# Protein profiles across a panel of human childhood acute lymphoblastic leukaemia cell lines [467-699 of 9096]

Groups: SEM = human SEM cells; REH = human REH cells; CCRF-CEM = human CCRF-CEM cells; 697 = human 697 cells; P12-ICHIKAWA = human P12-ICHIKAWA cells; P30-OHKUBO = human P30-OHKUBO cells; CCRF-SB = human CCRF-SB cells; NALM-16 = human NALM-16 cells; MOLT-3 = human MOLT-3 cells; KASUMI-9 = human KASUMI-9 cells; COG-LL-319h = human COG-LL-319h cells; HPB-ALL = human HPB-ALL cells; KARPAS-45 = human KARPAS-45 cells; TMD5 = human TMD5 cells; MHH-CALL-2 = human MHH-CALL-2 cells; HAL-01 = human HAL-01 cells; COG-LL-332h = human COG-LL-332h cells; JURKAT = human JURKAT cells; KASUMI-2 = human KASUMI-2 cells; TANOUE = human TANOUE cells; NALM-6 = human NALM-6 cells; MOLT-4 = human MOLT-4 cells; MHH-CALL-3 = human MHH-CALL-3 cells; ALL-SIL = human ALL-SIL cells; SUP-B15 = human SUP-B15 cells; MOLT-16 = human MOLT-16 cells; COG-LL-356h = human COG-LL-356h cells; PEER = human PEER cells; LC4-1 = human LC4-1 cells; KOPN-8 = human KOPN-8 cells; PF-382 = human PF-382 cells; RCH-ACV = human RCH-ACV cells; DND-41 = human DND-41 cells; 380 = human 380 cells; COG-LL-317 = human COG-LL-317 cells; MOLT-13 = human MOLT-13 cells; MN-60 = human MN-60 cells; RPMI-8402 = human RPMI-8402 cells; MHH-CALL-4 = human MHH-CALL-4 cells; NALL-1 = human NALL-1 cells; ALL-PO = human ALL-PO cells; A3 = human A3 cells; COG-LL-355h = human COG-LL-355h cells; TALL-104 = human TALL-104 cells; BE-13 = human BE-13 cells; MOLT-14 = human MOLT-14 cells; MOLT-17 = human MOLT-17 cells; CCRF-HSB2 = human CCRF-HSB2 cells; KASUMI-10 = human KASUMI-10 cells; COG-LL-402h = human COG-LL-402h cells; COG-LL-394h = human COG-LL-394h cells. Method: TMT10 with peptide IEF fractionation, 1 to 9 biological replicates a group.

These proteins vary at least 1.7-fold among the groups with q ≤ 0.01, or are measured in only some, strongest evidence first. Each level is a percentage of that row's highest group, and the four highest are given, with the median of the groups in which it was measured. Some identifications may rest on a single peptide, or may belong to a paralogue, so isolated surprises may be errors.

| Symbol | Levels |
| --- | --- |
| CCDC88A | MN-60 (100), NALM-16 (59), NALL-1 (51), COG-LL-319h (47), median of 51 (34) |
| NOTCH3 | KARPAS-45 (100), DND-41 (66), ALL-SIL (57), MOLT-14 (56), median of 51 (11) |
| PRKAR2B | MN-60 (100), KASUMI-2 (47), COG-LL-355h (43), MHH-CALL-2 (41), median of 51 (19) |
| IKZF3 | COG-LL-356h (100), MN-60 (92), 380 (86), CCRF-SB (65), median of 51 (15) |
| PLS1 | KARPAS-45 (100), A3 (79), PF-382 (73), RPMI-8402 (71), median of 51 (34) |
| KCNA3 | MHH-CALL-3 (100), TALL-104 (78), COG-LL-319h (65), COG-LL-402h (61), median of 51 (25) |
| NCS1 | HAL-01 (100), KARPAS-45 (87), 697 (82), MOLT-16 (71), median of 51 (13) |
| FRMD4A | CCRF-SB (100), RPMI-8402 (54), COG-LL-356h (54), MOLT-3 (53), median of 51 (14) |
| CCDC69 | MHH-CALL-2 (100), 697 (79), TALL-104 (66), 380 (62), median of 51 (32) |
| MREG | COG-LL-356h (100), CCRF-SB (68), COG-LL-317 (60), COG-LL-355h (58), median of 51 (32) |
| ABR | MN-60 (100), TALL-104 (77), CCRF-HSB2 (60), CCRF-SB (54), median of 51 (15) |
| SRC | CCRF-SB (100), COG-LL-356h (84), LC4-1 (70), COG-LL-394h (64), median of 51 (33) |
| CMBL | 697 (100), KASUMI-10 (81), HAL-01 (76), COG-LL-355h (60), median of 51 (10) |
| ARVCF | RCH-ACV (100), RPMI-8402 (79), 697 (66), COG-LL-402h (47), median of 51 (22) |
| IGF1R | ALL-PO (100), HPB-ALL (81), ALL-SIL (79), SEM (59), median of 51 (27) |
| UAP1L1 | COG-LL-394h (100), COG-LL-355h (76), PEER (74), MHH-CALL-2 (66), median of 51 (29) |
| F13A1 | COG-LL-355h (100), CCRF-SB (71), 380 (71), COG-LL-319h (70), median of 51 (10) |
| MILR1 | REH (100), MHH-CALL-3 (95), COG-LL-394h (89), COG-LL-319h (78), median of 51 (16) |
| IRX5 | P12-ICHIKAWA (100), MOLT-3 (83), RPMI-8402 (80), PF-382 (71), median of 51 (25) |
| ARSA | TALL-104 (100), KASUMI-10 (67), CCRF-CEM (50), COG-LL-394h (49), median of 51 (21) |
| MID1 | A3 (100), 697 (100), COG-LL-317 (94), HPB-ALL (88), median of 51 (27) |
| CLEC2D | KOPN-8 (100), 697 (81), KASUMI-2 (78), MHH-CALL-2 (77), median of 51 (16) |
| TRIP10 | CCRF-SB (100), COG-LL-356h (97), CCRF-HSB2 (45), TALL-104 (43), median of 51 (24) |
| ARAP2 | TALL-104 (100), COG-LL-355h (64), COG-LL-317 (63), MOLT-17 (60), median of 51 (28) |
| CD72 | MHH-CALL-2 (100), 380 (97), COG-LL-355h (83), KOPN-8 (78), median of 51 (19) |
| HSPA2 | COG-LL-402h (100), MHH-CALL-4 (48), TMD5 (47), COG-LL-355h (47), median of 51 (18) |
| UNC13D | MOLT-13 (100), TALL-104 (87), MOLT-14 (83), P12-ICHIKAWA (75), median of 51 (27) |
| CCNE1 | COG-LL-394h (100), PEER (83), P12-ICHIKAWA (67), MOLT-14 (63), median of 51 (29) |
| SEC11C | COG-LL-356h (100), CCRF-SB (78), TANOUE (67), TALL-104 (63), median of 51 (33) |
| PTPN7 | TALL-104 (100), P12-ICHIKAWA (70), SUP-B15 (67), MOLT-16 (64), median of 51 (35) |
| METTL7A | KASUMI-10 (100), MN-60 (58), COG-LL-355h (52), 380 (44), median of 51 (14) |
| CASP1 | TALL-104 (100), SUP-B15 (81), CCRF-SB (61), NALL-1 (53), median of 51 (24) |
| DCK | SUP-B15 (100), COG-LL-355h (91), KOPN-8 (87), 380 (87), median of 51 (54) |
| STAT5B | MOLT-3 (100), BE-13 (88), PEER (72), P12-ICHIKAWA (72), median of 51 (38) |
| RNF168 | P12-ICHIKAWA (100), RPMI-8402 (95), MOLT-17 (49), JURKAT (33), median of 51 (19) |
| ALDH1B1 | CCRF-SB (100), COG-LL-356h (93), 697 (77), MOLT-16 (68), median of 51 (36) |
| FAAH | COG-LL-394h (100), MHH-CALL-3 (95), COG-LL-402h (91), KARPAS-45 (75), median of 51 (12) |
| PIP4K2C | TALL-104 (100), CCRF-HSB2 (75), TANOUE (71), CCRF-CEM (67), median of 51 (45) |
| NECTIN2 | SUP-B15 (100), RCH-ACV (58), COG-LL-319h (51), MHH-CALL-2 (51), median of 51 (16) |
| SNX9 | TMD5 (100), KOPN-8 (73), TALL-104 (69), KASUMI-10 (63), median of 51 (12) |
| HTATIP2 | KASUMI-10 (100), SEM (86), COG-LL-394h (65), COG-LL-356h (63), median of 51 (34) |
| FARP1 | COG-LL-355h (100), HAL-01 (94), TMD5 (77), MHH-CALL-2 (72), median of 51 (16) |
| MTCL1 | COG-LL-402h (100), COG-LL-319h (91), RCH-ACV (79), 697 (72), median of 51 (20) |
| FSD1 | RPMI-8402 (100), JURKAT (97), P12-ICHIKAWA (89), MOLT-3 (85), median of 51 (27) |
| VCL | RCH-ACV (100), KASUMI-2 (92), HAL-01 (80), SEM (77), median of 51 (43) |
| KANK2 | MHH-CALL-2 (100), 380 (98), SUP-B15 (84), HAL-01 (71), median of 51 (26) |
| HLA-DMA | COG-LL-355h (100), KOPN-8 (61), KASUMI-10 (42), COG-LL-394h (38), median of 51 (7) |
| PLXNB2 | ALL-PO (100), KASUMI-10 (65), MHH-CALL-4 (57), 380 (50), median of 51 (29) |
| EHD4 | CCRF-SB (100), COG-LL-356h (92), MHH-CALL-2 (80), KASUMI-10 (59), median of 51 (20) |
| PHACTR2 | HAL-01 (100), TALL-104 (99), CCRF-HSB2 (98), MOLT-16 (69), median of 51 (35) |
| RGCC | MN-60 (100), JURKAT (99), 380 (83), TMD5 (69), median of 51 (17) |
| PKIA | MOLT-14 (100), MOLT-17 (87), BE-13 (86), KASUMI-9 (81), median of 51 (34) |
| HLA-A | HAL-01 (100), CCRF-SB (99), 697 (56), COG-LL-355h (50), median of 51 (16) |
| GALNT6 | RPMI-8402 (100), MOLT-14 (81), CCRF-CEM (80), P12-ICHIKAWA (72), median of 51 (14) |
| CD84 | MOLT-16 (100), CCRF-HSB2 (85), P12-ICHIKAWA (75), MN-60 (68), median of 51 (28) |
| CPM | KASUMI-2 (100), KASUMI-10 (78), COG-LL-319h (58), MHH-CALL-3 (52), median of 51 (12) |
| AGPAT3 | COG-LL-356h (100), CCRF-SB (96), MHH-CALL-2 (74), COG-LL-394h (68), median of 51 (38) |
| NUDT19 | ALL-PO (100), HPB-ALL (88), MN-60 (67), NALM-16 (63), median of 51 (30) |
| CD19 | KOPN-8 (100), SEM (78), 380 (64), MHH-CALL-4 (64), median of 51 (25) |
| EPSTI1 | BE-13 (100), PF-382 (76), PEER (73), COG-LL-356h (58), median of 51 (11) |
| DAPP1 | CCRF-SB (100), MN-60 (72), COG-LL-356h (66), COG-LL-394h (62), median of 51 (25) |
| CLEC2B | SEM (100), KASUMI-10 (72), ALL-PO (32), TALL-104 (32), median of 51 (13) |
| ZBED3 | NALM-16 (100), MHH-CALL-4 (97), COG-LL-317 (77), DND-41 (76), median of 51 (48) |
| KDM6A | ALL-PO (100), RPMI-8402 (91), RCH-ACV (89), COG-LL-319h (85), median of 51 (60) |
| ATP8A1 | KASUMI-9 (100), COG-LL-394h (94), MN-60 (87), LC4-1 (78), median of 51 (36) |
| GNG11 | REH (100), SUP-B15 (42), MHH-CALL-4 (38), SEM (29), median of 49 (9) |
| GALNT12 | TANOUE (100), JURKAT (95), A3 (92), HPB-ALL (90), median of 51 (34) |
| OXCT1 | LC4-1 (100), KASUMI-9 (91), P30-OHKUBO (85), TMD5 (80), median of 51 (54) |
| FBXO6 | TALL-104 (100), COG-LL-356h (45), CCRF-SB (45), KASUMI-10 (38), median of 51 (13) |
| SRGN | CCRF-SB (100), COG-LL-356h (86), TMD5 (43), TALL-104 (40), median of 51 (10) |
| TTC39B | TALL-104 (100), PEER (80), BE-13 (49), MOLT-16 (46), median of 43 (11) |
| DGKD | TMD5 (100), COG-LL-402h (94), MHH-CALL-2 (93), LC4-1 (70), median of 51 (34) |
| PREX1 | TALL-104 (100), TMD5 (65), COG-LL-355h (62), MHH-CALL-4 (56), median of 51 (18) |
| TTC39C | KASUMI-10 (100), MHH-CALL-2 (89), MHH-CALL-4 (61), MN-60 (56), median of 51 (30) |
| DNMT3B | RPMI-8402 (100), MOLT-17 (45), CCRF-CEM (42), PEER (40), median of 51 (13) |
| SELL | DND-41 (100), COG-LL-356h (55), MOLT-17 (53), KASUMI-10 (53), median of 51 (10) |
| ITGAV | SEM (100), COG-LL-356h (65), CCRF-SB (64), JURKAT (62), median of 51 (23) |
| CD3G | COG-LL-317 (100), MOLT-16 (100), DND-41 (92), PF-382 (91), median of 51 (21) |
| CHN2 | MHH-CALL-4 (100), KASUMI-10 (85), TMD5 (80), SUP-B15 (71), median of 51 (14) |
| TBC1D10C | TALL-104 (100), KOPN-8 (51), P12-ICHIKAWA (50), MHH-CALL-4 (50), median of 51 (32) |
| TPMT | TALL-104 (100), NALM-6 (97), COG-LL-356h (73), COG-LL-402h (72), median of 51 (45) |
| NFATC2 | TALL-104 (100), CCRF-SB (59), MN-60 (56), COG-LL-394h (55), median of 51 (39) |
| PHLDB1 | TMD5 (100), MHH-CALL-2 (86), SUP-B15 (72), RPMI-8402 (59), median of 51 (22) |
| ASRGL1 | A3 (100), MOLT-4 (83), MOLT-3 (77), MOLT-17 (66), median of 51 (15) |
| H1-0 | COG-LL-355h (100), NALM-16 (68), COG-LL-394h (66), DND-41 (65), median of 51 (9) |
| EIF5A2 | KARPAS-45 (100), CCRF-CEM (68), CCRF-HSB2 (67), MOLT-17 (66), median of 51 (20) |
| TANC1 | TMD5 (100), LC4-1 (87), CCRF-CEM (80), MOLT-17 (79), median of 51 (29) |
| ELMO2 | TALL-104 (100), DND-41 (52), P12-ICHIKAWA (50), SEM (48), median of 51 (33) |
| CHFR | KASUMI-10 (100), HPB-ALL (92), COG-LL-402h (71), BE-13 (70), median of 41 (42) |
| TRIM9 | KASUMI-10 (100), NALM-16 (81), TMD5 (81), KARPAS-45 (69), median of 51 (29) |
| MVB12B | TALL-104 (100), CCRF-HSB2 (93), COG-LL-332h (69), PF-382 (58), median of 51 (27) |
| TTC9 | MHH-CALL-2 (100), TALL-104 (95), NALM-16 (79), ALL-SIL (79), median of 51 (25) |
| AHR | TALL-104 (100), TMD5 (72), PEER (65), KASUMI-2 (59), median of 51 (10) |
| PECR | TALL-104 (100), HAL-01 (92), BE-13 (78), PEER (70), median of 51 (20) |
| SNX32 | MHH-CALL-2 (100), KASUMI-10 (67), ALL-PO (52), COG-LL-402h (46), median of 51 (16) |
| RFTN1 | MHH-CALL-4 (100), CCRF-SB (92), COG-LL-394h (90), KOPN-8 (87), median of 51 (35) |
| CCDC88B | TALL-104 (100), CCRF-SB (59), COG-LL-317 (50), COG-LL-356h (49), median of 51 (23) |
| IKBKE | TALL-104 (100), MOLT-13 (38), ALL-SIL (36), MOLT-16 (36), median of 51 (18) |
| CD300LF | COG-LL-394h (100), KASUMI-10 (96), COG-LL-355h (53), MHH-CALL-4 (36), median of 44 (6) |
| PECAM1 | COG-LL-355h (100), TMD5 (93), SUP-B15 (83), RPMI-8402 (55), median of 51 (14) |
| STIM1 | TALL-104 (100), COG-LL-394h (68), COG-LL-332h (66), HPB-ALL (65), median of 51 (44) |
| LDLRAP1 | KOPN-8 (100), SUP-B15 (63), MHH-CALL-2 (60), LC4-1 (56), median of 51 (22) |
| LACTB2 | SEM (100), MOLT-16 (92), NALM-16 (88), BE-13 (80), median of 51 (42) |
| TBC1D2B | TALL-104 (100), ALL-PO (55), COG-LL-356h (47), CCRF-CEM (47), median of 51 (28) |
| XRCC4 | KASUMI-2 (100), HAL-01 (89), DND-41 (88), KOPN-8 (77), median of 51 (14) |
| INPPL1 | COG-LL-394h (100), SUP-B15 (95), NALL-1 (94), REH (90), median of 51 (58) |
| EXOC6B | JURKAT (100), A3 (95), COG-LL-317 (94), CCRF-HSB2 (89), median of 51 (35) |
| RAB32 | BE-13 (100), PEER (96), CCRF-CEM (92), MOLT-4 (88), median of 51 (11) |
| FOXO1 | REH (100), 380 (93), HAL-01 (89), NALM-6 (81), median of 51 (41) |
| RDX | TANOUE (100), COG-LL-356h (79), CCRF-SB (76), TALL-104 (70), median of 51 (47) |
| CKAP4 | 697 (100), KASUMI-2 (96), TANOUE (76), RCH-ACV (72), median of 51 (32) |
| ABCC4 | CCRF-SB (100), MN-60 (88), COG-LL-356h (86), 697 (79), median of 51 (41) |
| GBP1 | TALL-104 (100), DND-41 (99), COG-LL-356h (75), CCRF-SB (72), median of 51 (40) |
| AL357075.4 | TALL-104 (100), TMD5 (97), MHH-CALL-2 (84), CCRF-SB (75), median of 51 (17) |
| RRM2B | MN-60 (100), COG-LL-355h (64), COG-LL-394h (47), COG-LL-402h (43), median of 51 (29) |
| DYNC2H1 | SEM (100), MHH-CALL-2 (95), MOLT-14 (79), MHH-CALL-4 (76), median of 51 (28) |
| MINPP1 | PEER (100), A3 (89), MOLT-14 (82), MOLT-17 (79), median of 51 (48) |
| HIVEP3 | DND-41 (100), MHH-CALL-4 (95), ALL-SIL (87), COG-LL-394h (60), median of 51 (24) |
| RRAGB | COG-LL-355h (100), COG-LL-394h (84), NALM-16 (52), ALL-PO (49), median of 51 (22) |
| SNX4 | SUP-B15 (100), TMD5 (62), SEM (62), LC4-1 (59), median of 51 (27) |
| MYO18A | SUP-B15 (100), MHH-CALL-4 (95), COG-LL-355h (91), COG-LL-394h (65), median of 51 (35) |
| SLAMF6 | TALL-104 (100), COG-LL-356h (75), P12-ICHIKAWA (64), COG-LL-317 (64), median of 51 (15) |
| MSH2 | RPMI-8402 (100), BE-13 (98), COG-LL-394h (96), 697 (96), median of 51 (65) |
| RIPK2 | CCRF-SB (100), COG-LL-356h (100), RCH-ACV (80), MN-60 (79), median of 51 (54) |
| RASGRP1 | TALL-104 (100), HPB-ALL (66), COG-LL-332h (48), P30-OHKUBO (48), median of 51 (22) |
| DOCK5 | TALL-104 (100), ALL-SIL (56), KASUMI-10 (42), CCRF-CEM (40), median of 51 (10) |
| RAB34 | MHH-CALL-2 (100), RCH-ACV (94), COG-LL-394h (93), COG-LL-319h (68), median of 51 (11) |
| PGAP1 | JURKAT (100), TALL-104 (98), MOLT-4 (91), COG-LL-317 (87), median of 50 (33) |
| SLC46A3 | COG-LL-394h (100), COG-LL-355h (60), TALL-104 (47), KASUMI-10 (40), median of 51 (20) |
| CORO2B | KASUMI-2 (100), SUP-B15 (93), COG-LL-319h (86), MHH-CALL-3 (63), median of 51 (13) |
| ESYT2 | TALL-104 (100), P30-OHKUBO (84), KASUMI-9 (77), COG-LL-394h (75), median of 51 (39) |
| RAI14 | KASUMI-2 (100), COG-LL-402h (95), SUP-B15 (79), RCH-ACV (68), median of 50 (21) |
| QKI | KASUMI-10 (100), TANOUE (92), SEM (85), ALL-SIL (82), median of 51 (58) |
| SH3GL3 | COG-LL-317 (100), KARPAS-45 (65), JURKAT (53), PF-382 (44), median of 48 (5) |
| MICAL1 | COG-LL-402h (100), KASUMI-10 (87), SUP-B15 (86), COG-LL-355h (81), median of 51 (42) |
| OSBPL5 | COG-LL-317 (100), HPB-ALL (73), CCRF-CEM (70), COG-LL-332h (70), median of 51 (33) |
| RCAN1 | KASUMI-2 (100), NALL-1 (96), COG-LL-319h (72), MHH-CALL-3 (71), median of 51 (32) |
| DENND1C | TALL-104 (100), CCRF-SB (53), COG-LL-356h (53), MOLT-16 (50), median of 51 (25) |
| EPDR1 | ALL-PO (100), COG-LL-355h (97), CCRF-HSB2 (92), TMD5 (89), median of 51 (40) |
| PRKCA | TALL-104 (100), ALL-SIL (98), JURKAT (98), HPB-ALL (57), median of 51 (23) |
| HENMT1 | PEER (100), BE-13 (88), A3 (81), MOLT-3 (76), median of 51 (41) |
| ARHGAP44 | P30-OHKUBO (100), LC4-1 (99), CCRF-SB (72), RPMI-8402 (68), median of 51 (23) |
| ZHX2 | SUP-B15 (100), 380 (98), KOPN-8 (95), COG-LL-319h (80), median of 51 (45) |
| SH3PXD2B | 697 (100), CCRF-HSB2 (59), TMD5 (56), ALL-PO (55), median of 51 (22) |
| NCKAP1 | CCRF-CEM (100), HAL-01 (89), PEER (78), REH (72), median of 51 (15) |
| ARHGAP18 | TALL-104 (100), CCRF-SB (82), KASUMI-10 (70), COG-LL-356h (69), median of 51 (30) |
| ITPR3 | ALL-SIL (100), CCRF-HSB2 (96), COG-LL-394h (93), NALL-1 (92), median of 51 (59) |
| SOBP | ALL-SIL (100), TALL-104 (96), NALM-16 (77), MOLT-16 (71), median of 51 (34) |
| NFKB1 | KASUMI-2 (100), MHH-CALL-3 (83), NALM-16 (79), TALL-104 (77), median of 51 (43) |
| ARHGEF1 | DND-41 (100), BE-13 (66), MN-60 (61), MOLT-13 (55), median of 51 (22) |
| PRKAR2A | TALL-104 (100), COG-LL-355h (88), KASUMI-10 (84), MN-60 (81), median of 51 (48) |
| SPAG1 | MOLT-16 (100), CCRF-SB (99), COG-LL-356h (97), SUP-B15 (57), median of 51 (22) |
| MAGI1 | RPMI-8402 (100), KARPAS-45 (97), 697 (89), RCH-ACV (88), median of 51 (17) |
| GNAQ | CCRF-CEM (100), JURKAT (99), RPMI-8402 (95), A3 (94), median of 51 (47) |
| ZFP36L1 | MHH-CALL-2 (100), TMD5 (86), KASUMI-9 (77), KASUMI-2 (74), median of 51 (29) |
| KMO | 380 (100), MN-60 (95), KASUMI-10 (55), KASUMI-2 (53), median of 51 (9) |
| RGS12 | NALL-1 (100), KOPN-8 (94), MHH-CALL-4 (68), TMD5 (61), median of 51 (27) |
| NAGLU | TALL-104 (100), KASUMI-10 (35), CCRF-SB (33), COG-LL-356h (32), median of 51 (16) |
| MSH6 | 697 (100), COG-LL-394h (96), RPMI-8402 (93), P12-ICHIKAWA (89), median of 51 (59) |
| SP140 | CCRF-SB (100), COG-LL-356h (62), TALL-104 (60), ALL-SIL (35), median of 41 (7) |
| UTY | 380 (100), COG-LL-402h (69), COG-LL-317 (65), MOLT-3 (64), median of 50 (19) |
| XAF1 | SUP-B15 (100), MOLT-13 (47), LC4-1 (44), TMD5 (42), median of 51 (22) |
| RTN4 | RPMI-8402 (100), COG-LL-319h (91), MOLT-3 (85), COG-LL-402h (75), median of 51 (32) |
| RAP1GAP2 | COG-LL-394h (100), MOLT-13 (54), CCRF-CEM (49), SUP-B15 (47), median of 51 (24) |
| PLCL1 | HPB-ALL (100), MOLT-3 (88), MOLT-17 (67), COG-LL-317 (55), median of 51 (8) |
| NFATC4 | COG-LL-402h (100), COG-LL-319h (86), MHH-CALL-3 (78), RCH-ACV (73), median of 51 (17) |
| HLA-B | COG-LL-356h (100), COG-LL-355h (58), 697 (49), MHH-CALL-2 (47), median of 51 (10) |
| CPS1 | 697 (100), NALM-6 (93), NALL-1 (85), RPMI-8402 (58), median of 51 (14) |
| CDK14 | SEM (100), TMD5 (41), KASUMI-2 (40), SUP-B15 (40), median of 51 (19) |
| BLVRA | KARPAS-45 (100), CCRF-HSB2 (65), HAL-01 (61), CCRF-SB (57), median of 51 (28) |
| TCEAL3 | NALM-16 (100), COG-LL-355h (95), COG-LL-402h (89), KASUMI-9 (87), median of 51 (29) |
| NLRC3 | TALL-104 (100), MOLT-13 (61), PEER (60), CCRF-CEM (58), median of 51 (28) |
| PRKCB | COG-LL-355h (100), TMD5 (68), PEER (61), CCRF-HSB2 (56), median of 51 (29) |
| KCTD1 | NALM-16 (100), DND-41 (72), COG-LL-317 (54), PF-382 (48), median of 51 (21) |
| CSRP3 | TALL-104 (100), CCRF-HSB2 (93), TANOUE (88), MHH-CALL-3 (77), median of 51 (47) |
| TPCN1 | MN-60 (100), 380 (85), KASUMI-10 (82), ALL-PO (81), median of 51 (22) |
| SIT1 | TALL-104 (100), HPB-ALL (70), KOPN-8 (63), MN-60 (62), median of 51 (24) |
| CIITA | COG-LL-355h (100), 380 (64), COG-LL-394h (53), KOPN-8 (51), median of 49 (22) |
| FUOM | KOPN-8 (100), KASUMI-2 (79), TALL-104 (72), JURKAT (55), median of 51 (27) |
| GRID2IP | RCH-ACV (100), COG-LL-355h (90), COG-LL-319h (86), 697 (77), median of 51 (21) |
| ORAI1 | RPMI-8402 (100), COG-LL-317 (81), TALL-104 (58), MOLT-17 (49), median of 51 (21) |
| MPP1 | MOLT-13 (100), NALL-1 (95), RPMI-8402 (87), MHH-CALL-3 (65), median of 51 (33) |
| DOK3 | 380 (100), COG-LL-355h (90), COG-LL-402h (77), MN-60 (73), median of 51 (39) |
| PPP1R18 | MHH-CALL-4 (100), COG-LL-394h (88), TALL-104 (87), 380 (79), median of 51 (40) |
| AGL | KARPAS-45 (100), TALL-104 (80), JURKAT (74), CCRF-SB (72), median of 51 (42) |
| MXRA7 | SUP-B15 (100), TALL-104 (92), HAL-01 (91), ALL-PO (67), median of 51 (19) |
| GIMAP8 | RPMI-8402 (100), TALL-104 (95), PEER (82), BE-13 (69), median of 51 (9) |
| BAZ2B | KOPN-8 (100), TMD5 (61), COG-LL-402h (58), KASUMI-10 (52), median of 51 (29) |
| BDH1 | KASUMI-10 (100), TALL-104 (83), LC4-1 (66), MHH-CALL-4 (58), median of 51 (33) |
| LGALS3BP | TALL-104 (100), MOLT-13 (82), DND-41 (68), RPMI-8402 (65), median of 51 (25) |
| IFT74 | MOLT-14 (100), RPMI-8402 (79), MOLT-3 (76), MOLT-4 (76), median of 51 (45) |
| SLC29A1 | HPB-ALL (100), TANOUE (34), NALM-6 (28), ALL-SIL (28), median of 51 (17) |
| SIVA1 | COG-LL-317 (100), MOLT-3 (80), MOLT-4 (77), ALL-SIL (76), median of 51 (22) |
| SH3RF1 | COG-LL-356h (100), KASUMI-10 (89), RCH-ACV (73), KASUMI-2 (64), median of 51 (34) |
| ALOX5 | 380 (100), TMD5 (84), COG-LL-356h (76), MN-60 (66), median of 51 (8) |
| SLK | TALL-104 (100), CCRF-HSB2 (72), NALM-6 (68), COG-LL-394h (65), median of 51 (43) |
| CPNE7 | 697 (100), MHH-CALL-4 (96), ALL-PO (94), MHH-CALL-3 (89), median of 51 (34) |
| DGLUCY | COG-LL-355h (100), MHH-CALL-4 (73), MOLT-13 (60), HAL-01 (50), median of 51 (31) |
| NCF2 | CCRF-SB (100), COG-LL-355h (72), COG-LL-356h (71), COG-LL-394h (40), median of 51 (7) |
| SERPINB6 | RPMI-8402 (100), HAL-01 (91), NALL-1 (85), KASUMI-2 (76), median of 51 (19) |
| DAB1 | 697 (100), COG-LL-402h (95), BE-13 (55), ALL-SIL (50), median of 51 (9) |
| CTNND1 | RPMI-8402 (100), SUP-B15 (92), NALL-1 (82), TMD5 (80), median of 51 (24) |
| ZC4H2 | ALL-PO (100), KASUMI-10 (94), SEM (84), KOPN-8 (76), median of 51 (34) |
| TUBA8 | ALL-PO (100), KOPN-8 (82), 380 (81), COG-LL-394h (68), median of 51 (13) |
| ARL11 | KOPN-8 (100), 697 (82), KASUMI-10 (82), TMD5 (79), median of 51 (26) |
| PRDX2 | KASUMI-9 (100), MN-60 (100), MOLT-14 (95), LC4-1 (93), median of 51 (63) |
| KIF13A | MHH-CALL-3 (100), COG-LL-319h (88), KASUMI-2 (88), SUP-B15 (80), median of 51 (28) |
| MLH1 | MOLT-13 (100), PEER (99), MOLT-14 (94), A3 (92), median of 51 (72) |
| ITGA2 | TMD5 (100), SUP-B15 (72), ALL-SIL (71), SEM (70), median of 51 (20) |
| PRKACB | CCRF-CEM (100), COG-LL-394h (96), PF-382 (92), DND-41 (89), median of 51 (45) |
| CTNNA1 | 697 (100), RCH-ACV (82), RPMI-8402 (71), COG-LL-402h (62), median of 51 (37) |
| HEBP2 | CCRF-HSB2 (100), TANOUE (85), KARPAS-45 (84), PF-382 (79), median of 51 (48) |
| STBD1 | CCRF-HSB2 (100), TALL-104 (67), P30-OHKUBO (38), LC4-1 (34), median of 51 (11) |
| SIPA1L1 | COG-LL-356h (100), CCRF-SB (89), CCRF-CEM (52), NALM-16 (49), median of 51 (31) |
| TBC1D4 | NALM-16 (100), KASUMI-2 (72), HAL-01 (67), KASUMI-10 (65), median of 51 (36) |
| MYO5C | KASUMI-2 (100), SUP-B15 (98), MHH-CALL-4 (95), REH (86), median of 51 (18) |
| PALS2 | KOPN-8 (100), 697 (98), COG-LL-402h (70), SUP-B15 (66), median of 51 (46) |
| TNFAIP8 | CCRF-SB (100), SUP-B15 (85), KOPN-8 (83), COG-LL-356h (82), median of 51 (10) |
| AFF2 | RCH-ACV (100), COG-LL-402h (85), COG-LL-319h (57), 697 (54), median of 51 (20) |
| LST1 | TALL-104 (100), MOLT-14 (47), P12-ICHIKAWA (43), MHH-CALL-4 (34), median of 47 (7) |
| H1-6 | REH (100), MOLT-14 (89), MOLT-13 (64), DND-41 (51), median of 51 (17) |
| EPHX2 | JURKAT (100), PF-382 (97), MOLT-3 (75), A3 (73), median of 51 (13) |
| CKM | COG-LL-402h (100), HPB-ALL (99), P30-OHKUBO (55), TANOUE (39), median of 51 (5) |
| SATB1 | COG-LL-317 (100), HPB-ALL (95), CCRF-CEM (74), SEM (52), median of 51 (21) |
| PRAF2 | NALM-16 (100), TALL-104 (97), JURKAT (92), TANOUE (90), median of 51 (56) |
| RNF135 | KASUMI-10 (100), 697 (99), P30-OHKUBO (99), HAL-01 (98), median of 51 (63) |
| SYT1 | SEM (100), 697 (52), MHH-CALL-2 (46), KASUMI-2 (42), median of 51 (16) |
| CD5 | HPB-ALL (100), COG-LL-317 (100), P12-ICHIKAWA (99), MOLT-16 (99), median of 51 (18) |
| DSG2 | MHH-CALL-2 (100), NALM-16 (61), REH (61), A3 (55), median of 51 (14) |
| DDAH2 | COG-LL-355h (100), RPMI-8402 (70), MHH-CALL-4 (69), TMD5 (63), median of 51 (36) |
| HSPA1B | CCRF-HSB2 (100), RPMI-8402 (95), TALL-104 (82), SEM (73), median of 51 (41) |
| GNB4 | COG-LL-355h (100), COG-LL-394h (79), SEM (68), MHH-CALL-4 (64), median of 51 (36) |
| NETO2 | PF-382 (100), RPMI-8402 (75), COG-LL-317 (68), KARPAS-45 (67), median of 51 (21) |